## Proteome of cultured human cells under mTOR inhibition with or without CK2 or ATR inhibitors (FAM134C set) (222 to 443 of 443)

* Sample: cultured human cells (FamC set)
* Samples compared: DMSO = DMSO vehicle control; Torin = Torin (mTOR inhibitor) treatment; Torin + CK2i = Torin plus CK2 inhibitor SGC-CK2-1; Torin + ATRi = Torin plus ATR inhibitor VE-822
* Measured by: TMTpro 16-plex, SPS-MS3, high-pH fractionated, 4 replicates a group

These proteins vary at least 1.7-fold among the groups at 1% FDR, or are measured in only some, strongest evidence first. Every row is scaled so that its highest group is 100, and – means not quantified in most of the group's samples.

Symbol,Protein name,DMSO,Torin,Torin + CK2i,Torin + ATRi
POR,NADPH--cytochrome P450 reductase,96,52,57,100
ZNHIT6,Box C/D snoRNA protein 1,100,72,51,63
EDEM1,ER degradation-enhancing alpha-mannosidase-like protein 1,55,46,87,100
RERE,Arginine-glutamic acid dipeptide repeats protein,53,57,100,69
TNFRSF1A,Tumor necrosis factor receptor superfamily member 1A,58,48,53,100
LPIN2,Phosphatidate phosphatase LPIN2,55,58,100,79
TNC,Tenascin,100,61,72,52
ECD,Protein ecdysoneless homolog,100,58,56,60
RRN3,RNA polymerase I-specific transcription initiation factor RRN3,100,56,57,57
HMOX2,Heme oxygenase 2,100,57,60,82
TNFRSF12A,Tumor necrosis factor receptor superfamily member 12A,96,54,49,100
AURKA,Aurora kinase A,100,59,52,68
MRC2,C-type mannose receptor 2,76,83,100,52
SOAT1,Sterol O-acyltransferase 1,100,57,61,90
RRM2,Ribonucleoside-diphosphate reductase subunit M2,100,88,84,53
FBXL20,F-box/LRR-repeat protein 20,55,97,85,100
EGR1,Early growth response protein 1,45,64,78,100
PBXIP1,Pre-B-cell leukemia transcription factor-interacting protein 1,48,66,55,100
FPGS,"Folylpolyglutamate synthase, mitochondrial",100,64,65,57
MACO1,Macoilin,100,65,57,86
DNA2,DNA replication ATP-dependent helicase/nuclease DNA2,100,75,73,56
UBE2J1,Ubiquitin-conjugating enzyme E2 J1,100,70,56,71
TTYH2,Protein tweety homolog 2,83,58,51,100
CBX7,Chromobox protein homolog 7,52,82,100,70
PRR11,Proline-rich protein 11,100,63,57,72
FSTL1,Follistatin-related protein 1,100,70,60,52
RETSAT,"All-trans-retinol 13,14-reductase",100,63,56,86
TMC6,Transmembrane channel-like protein 6,68,55,49,100
FAM241B,Protein FAM241B,100,55,55,79
UBE2E3,Ubiquitin-conjugating enzyme E2 E3,25,48,100,76
ATAD2,ATPase family AAA domain-containing protein 2,85,73,100,58
ASF1B,Histone chaperone ASF1B,65,89,100,54
NDRG1,Protein NDRG1,55,94,100,87
TIGD2,Tigger transposable element-derived protein 2,49,64,90,100
CSF2RA,Granulocyte-macrophage colony-stimulating factor receptor subunit alpha,72,71,50,100
PRAME,Melanoma antigen preferentially expressed in tumors,100,61,55,66
TOR1AIP2,Torsin-1A-interacting protein 2,100,53,62,79
ULBP2,UL16-binding protein 2,100,69,61,55
SH2D5,SH2 domain-containing protein 5,87,67,49,100
PREX1,"Phosphatidylinositol 3,4,5-trisphosphate-dependent Rac exchanger 1 protein",66,56,100,51
RAPGEF2,Rap guanine nucleotide exchange factor 2,65,77,100,56
TUFT1,Tuftelin,100,90,70,56
FIBCD1,Fibrinogen C domain-containing protein 1,60,47,68,100
INHBA,Inhibin beta A chain,97,100,57,92
ATN1,Atrophin-1,56,64,100,80
DNAJB12,DnaJ homolog subfamily B member 12,100,58,63,82
MAST4,Microtubule-associated serine/threonine-protein kinase 4,53,56,100,73
PPP3CC,Serine/threonine-protein phosphatase 2B catalytic subunit gamma isoform,37,51,89,100
CTSD,Cathepsin D,57,65,63,100
FIRRM,FIGNL1-interacting regulator of recombination and mitosis,100,66,76,57
MICA,MHC class I polypeptide-related sequence A,100,54,47,52
ELOVL5,Very long chain fatty acid elongase 5,100,66,49,56
HOXD9,Homeobox protein Hox-D9,45,77,100,75
TMEM33,Transmembrane protein 33,100,61,57,79
PCDHGC3,Protocadherin gamma-C3,47,46,77,100
BNIP3L,BCL2/adenovirus E1B 19 kDa protein-interacting protein 3-like,46,94,100,80
AMDHD2,N-acetylglucosamine-6-phosphate deacetylase,54,71,68,100
CREB5,Cyclic AMP-responsive element-binding protein 5,100,82,74,52
BCAP31,B-cell receptor-associated protein 31,87,59,54,100
GALNT10,Polypeptide N-acetylgalactosaminyltransferase 10,100,47,60,58
KLF13,Krueppel-like factor 13,53,69,100,60
ARMCX1,Armadillo repeat-containing X-linked protein 1,87,81,56,100
SUN2,SUN domain-containing protein 2,53,73,100,61
GAP43,Neuromodulin,76,67,100,55
TSNARE1,t-SNARE domain-containing protein 1,54,79,89,100
ACY1,Aminoacylase-1,55,100,95,86
H1-10,Histone H1.10,49,78,100,89
SLC6A6,Sodium- and chloride-dependent taurine transporter,60,48,60,100
MLLT11,Protein AF1q,100,58,54,48
KLHL36,Kelch-like protein 36,53,90,100,85
MAF1,Repressor of RNA polymerase III transcription MAF1 homolog,56,100,97,78
ID1,DNA-binding protein inhibitor ID-1,100,95,83,52
ARL6IP1,ADP-ribosylation factor-like protein 6-interacting protein 1,91,57,58,100
FAM161A,Protein FAM161A,56,68,100,64
INSR,Insulin receptor,46,56,75,100
SIX1,Homeobox protein SIX1,60,52,100,55
TMEM106B,Transmembrane protein 106B,59,55,58,100
TUSC1,Tumor suppressor candidate gene 1 protein,55,81,100,77
SLC19A1,Reduced folate transporter,100,62,56,84
MRFAP1,MORF4 family-associated protein 1,100,64,62,55
MSRB2,"Methionine-R-sulfoxide reductase B2, mitochondrial",55,100,79,88
AAMDC,Mth938 domain-containing protein,53,100,90,95
KISS1,Metastasis-suppressor KiSS-1,39,100,91,60
IFITM3,Interferon-induced transmembrane protein 3,56,55,52,100
SAR1B,Small COPII coat GTPase SAR1B,100,54,61,85
ZNF408,Zinc finger protein 408,50,83,90,100
H6PD,GDH/6PGL endoplasmic bifunctional protein,55,67,100,81
RIMS4,Regulating synaptic membrane exocytosis protein 4,100,75,86,48
ARLN,Sarcoplasmic/endoplasmic reticulum calcium ATPase regulator ARLN,100,73,52,69
OGFOD2,2-oxoglutarate and iron-dependent oxygenase domain-containing protein 2,45,61,85,100
TEX264,Testis-expressed protein 264,96,77,56,100
TWSG1,Twisted gastrulation protein homolog 1,100,60,56,73
SH3PXD2A,SH3 and PX domain-containing protein 2A,63,57,100,71
TCEAL2,Transcription elongation factor A protein-like 2,49,62,100,82
RHPN2,Rhophilin-2,100,71,70,55
DDX60,Probable ATP-dependent RNA helicase DDX60,54,74,100,79
ALDH6A1,"Methylmalonate-semialdehyde/malonate-semialdehyde dehydrogenase [acylating], mitochondrial",56,85,100,89
APH1A,Gamma-secretase subunit APH-1A,50,67,74,100
FBRS,Probable fibrosin-1,60,51,100,100
AGPAT5,1-acyl-sn-glycerol-3-phosphate acyltransferase epsilon,77,71,56,100
GJA1,Gap junction alpha-1 protein,74,60,52,100
RGS3,Regulator of G-protein signaling 3,100,68,74,55
KLHDC10,Kelch domain-containing protein 10,100,64,47,56
MAGEA12,Melanoma-associated antigen 12,100,59,55,52
ST7,Suppressor of tumorigenicity 7 protein,100,66,57,83
CCDC8,Coiled-coil domain-containing protein 8,70,78,100,54
CDT1,DNA replication factor Cdt1,49,78,100,72
OASL,2'-5'-oligoadenylate synthase-like protein,50,57,100,61
TNFAIP3,Tumor necrosis factor alpha-induced protein 3,59,62,58,100
CLCN7,H(+)/Cl(-) exchange transporter 7,60,69,57,100
CHKA,Choline kinase alpha,100,57,55,78
COL13A1,Collagen alpha-1(XIII) chain,65,67,51,100
ESRRA,Steroid hormone receptor ERR1,100,59,55,77
POLR3GL,DNA-directed RNA polymerase III subunit RPC7-like,52,82,100,84
PLXNA2,Plexin-A2,53,75,100,79
KDSR,3-ketodihydrosphingosine reductase,58,60,62,100
ARL13B,ADP-ribosylation factor-like protein 13B,100,67,54,79
ARHGAP28,Rho GTPase-activating protein 28,41,54,79,100
HRH1,Histamine H1 receptor,65,56,59,100
PTTG1IP,Pituitary tumor-transforming gene 1 protein-interacting protein,69,64,54,100
ACSL5,Long-chain-fatty-acid--CoA ligase 5,61,53,64,100
DCAF12,DDB1- and CUL4-associated factor 12,100,75,79,58
CHKB,Choline/ethanolamine kinase,56,73,100,67
TPGS1,Tubulin polyglutamylase complex subunit 1,100,57,58,53
FAM199X,Protein FAM199X,100,64,54,55
MSANTD4,Myb/SANT-like DNA-binding domain-containing protein 4,56,62,89,100
IGFBP7,Insulin-like growth factor-binding protein 7,43,77,100,75
CGB3,Choriogonadotropin subunit beta 3,100,73,48,78
NHLRC3,NHL repeat-containing protein 3,57,65,84,100
HMGA1,High mobility group protein HMG-I/HMG-Y,53,64,100,88
FBXL4,F-box/LRR-repeat protein 4,55,78,99,100
TCEAL4,Transcription elongation factor A protein-like 4,51,78,66,100
GMFG,Glia maturation factor gamma,51,100,99,78
DPYD,Dihydropyrimidine dehydrogenase [NADP(+)],88,81,100,56
MARCHF6,E3 ubiquitin-protein ligase MARCHF6,100,71,58,84
AMFR,E3 ubiquitin-protein ligase AMFR,100,64,57,77
LRATD2,Protein LRATD2,53,68,100,77
CYRIA,CYFIP-related Rac1 interactor A,43,59,74,100
TCEA2,Transcription elongation factor A protein 2,59,85,100,53
IDH2,"Isocitrate dehydrogenase [NADP], mitochondrial",57,74,100,65
IRF2BPL,Probable E3 ubiquitin-protein ligase IRF2BPL,56,61,100,66
MDK,Midkine,55,54,63,100
CLSTN3,Calsyntenin-3,53,41,53,100
ABHD2,Monoacylglycerol lipase ABHD2,76,67,51,100
MYO7B,Unconventional myosin-VIIb,69,49,100,46
LTBP2,Latent-transforming growth factor beta-binding protein 2,57,78,100,55
CARD11,Caspase recruitment domain-containing protein 11,48,65,100,67
TXNDC15,Thioredoxin domain-containing protein 15,100,64,51,69
TGFB2,Transforming growth factor beta-2 proprotein,79,100,68,56
MGLL,Monoglyceride lipase,80,65,58,100
HSBP1,Heat shock factor-binding protein 1,100,55,53,38
CCN1,CCN family member 1,73,93,53,100
TTLL4,Tubulin monoglutamylase TTLL4,100,55,57,60
RIN3,Ras and Rab interactor 3,57,87,100,84
ZFYVE9,Zinc finger FYVE domain-containing protein 9,51,76,88,100
ACADL,"Long-chain specific acyl-CoA dehydrogenase, mitochondrial",53,61,100,84
MMP15,Matrix metalloproteinase-15,55,54,60,100
CA12,Carbonic anhydrase 12,100,61,55,57
LCP1,Plastin-2,55,65,56,100
CYHR1,Cysteine and histidine-rich protein 1,52,89,100,98
NEDD9,Enhancer of filamentation 1,52,83,100,46
PMS2CL,Protein PMS2CL,55,72,100,64
CTSA,Lysosomal protective protein,60,69,57,100
KANK3,KN motif and ankyrin repeat domain-containing protein 3,57,69,100,77
LIMD2,LIM domain-containing protein 2,50,100,82,75
MCL1,Induced myeloid leukemia cell differentiation protein Mcl-1,100,59,55,65
ACBD7,Acyl-CoA-binding domain-containing protein 7,55,88,100,83
SLC39A1,Zinc transporter ZIP1,70,59,35,100
SPNS1,Protein spinster homolog 1,67,62,57,100
RHEBL1,GTPase RhebL1,41,71,100,88
CGRRF1,Cell growth regulator with RING finger domain protein 1,100,62,46,68
MCRIP2,MAPK regulated corepressor interacting protein 2,100,61,54,69
IFIT3,Interferon-induced protein with tetratricopeptide repeats 3,48,66,100,85
TOR2A,Torsin-2A,89,57,65,100
CCNE1,G1/S-specific cyclin-E1,100,87,90,54
SLC43A3,Equilibrative nucleobase transporter 1,70,72,57,100
SERPINE2,Glia-derived nexin,70,50,100,91
INAFM2,Putative transmembrane protein INAFM2,100,76,52,82
ELOVL1,Very long chain fatty acid elongase 1,100,70,53,68
GEM,GTP-binding protein GEM,64,56,50,100
NDEL1,Nuclear distribution protein nudE-like 1,100,74,67,56
ADAMTS12,A disintegrin and metalloproteinase with thrombospondin motifs 12,100,84,73,57
USP33,Ubiquitin carboxyl-terminal hydrolase 33,100,64,58,68
ITGA1,Integrin alpha-1,53,71,100,84
H2AC21,Histone H2A type 2-B,48,59,77,100
DSC2,Desmocollin-2,55,76,100,100
MYO1F,Unconventional myosin-If,57,65,89,100
COL6A3,Collagen alpha-3(VI) chain,54,67,100,63
TINAGL1,Tubulointerstitial nephritis antigen-like,83,60,56,100
SELENOK,Selenoprotein K,100,70,57,71
GLRX,Glutaredoxin-1,55,92,73,100
AOX1,Aldehyde oxidase,100,85,81,55
FAIM,Fas apoptotic inhibitory molecule 1,56,78,100,88
STIM2,Stromal interaction molecule 2,76,53,78,100
FBXO31,F-box only protein 31,100,79,53,74
MAST3,Microtubule-associated serine/threonine-protein kinase 3,52,53,100,63
IFIT1,Antiviral innate immune response effector IFIT1,54,68,100,74
EDIL3,EGF-like repeat and discoidin I-like domain-containing protein 3,57,50,76,100
SLC35A5,UDP-sugar transporter protein SLC35A5,72,57,59,100
LRRC45,Leucine-rich repeat-containing protein 45,70,71,100,51
ZNF397,Zinc finger protein 397,55,78,78,100
FGFR4,Fibroblast growth factor receptor 4,100,76,57,88
ETV5,ETS translocation variant 5,56,62,100,90
UBE2E1,Ubiquitin-conjugating enzyme E2 E1,84,80,100,56
ALKBH3,Alpha-ketoglutarate-dependent dioxygenase alkB homolog 3,67,54,100,79
KCNN4,Intermediate conductance calcium-activated potassium channel protein 4,56,69,62,100
UQCR10,Cytochrome b-c1 complex subunit 9,52,60,74,100
NEU1,Sialidase-1,80,67,49,100
TCF7L2,Transcription factor 7-like 2,55,67,100,83
AKIRIN2,Akirin-2,100,68,54,65
TPPP,Tubulin polymerization-promoting protein,57,91,80,100
CDCA4,Cell division cycle-associated protein 4,100,70,58,60
PPP1R26,Protein phosphatase 1 regulatory subunit 26,55,74,70,100
PIP4P1,"Type 1 phosphatidylinositol 4,5-bisphosphate 4-phosphatase",58,80,66,100
CERS4,Ceramide synthase 4,68,52,70,100
DLG4,Disks large homolog 4,100,65,56,51
PCDHA6,Protocadherin alpha-6,48,65,85,100
TMUB1,Transmembrane and ubiquitin-like domain-containing protein 1,100,57,65,86
RESF1,Retroelement silencing factor 1,63,52,61,100
RNF10,E3 ubiquitin-protein ligase RNF10,100,57,66,58
SLC2A12,"Solute carrier family 2, facilitated glucose transporter member 12",53,64,100,69
PRKAG2,5'-AMP-activated protein kinase subunit gamma-2,66,75,54,100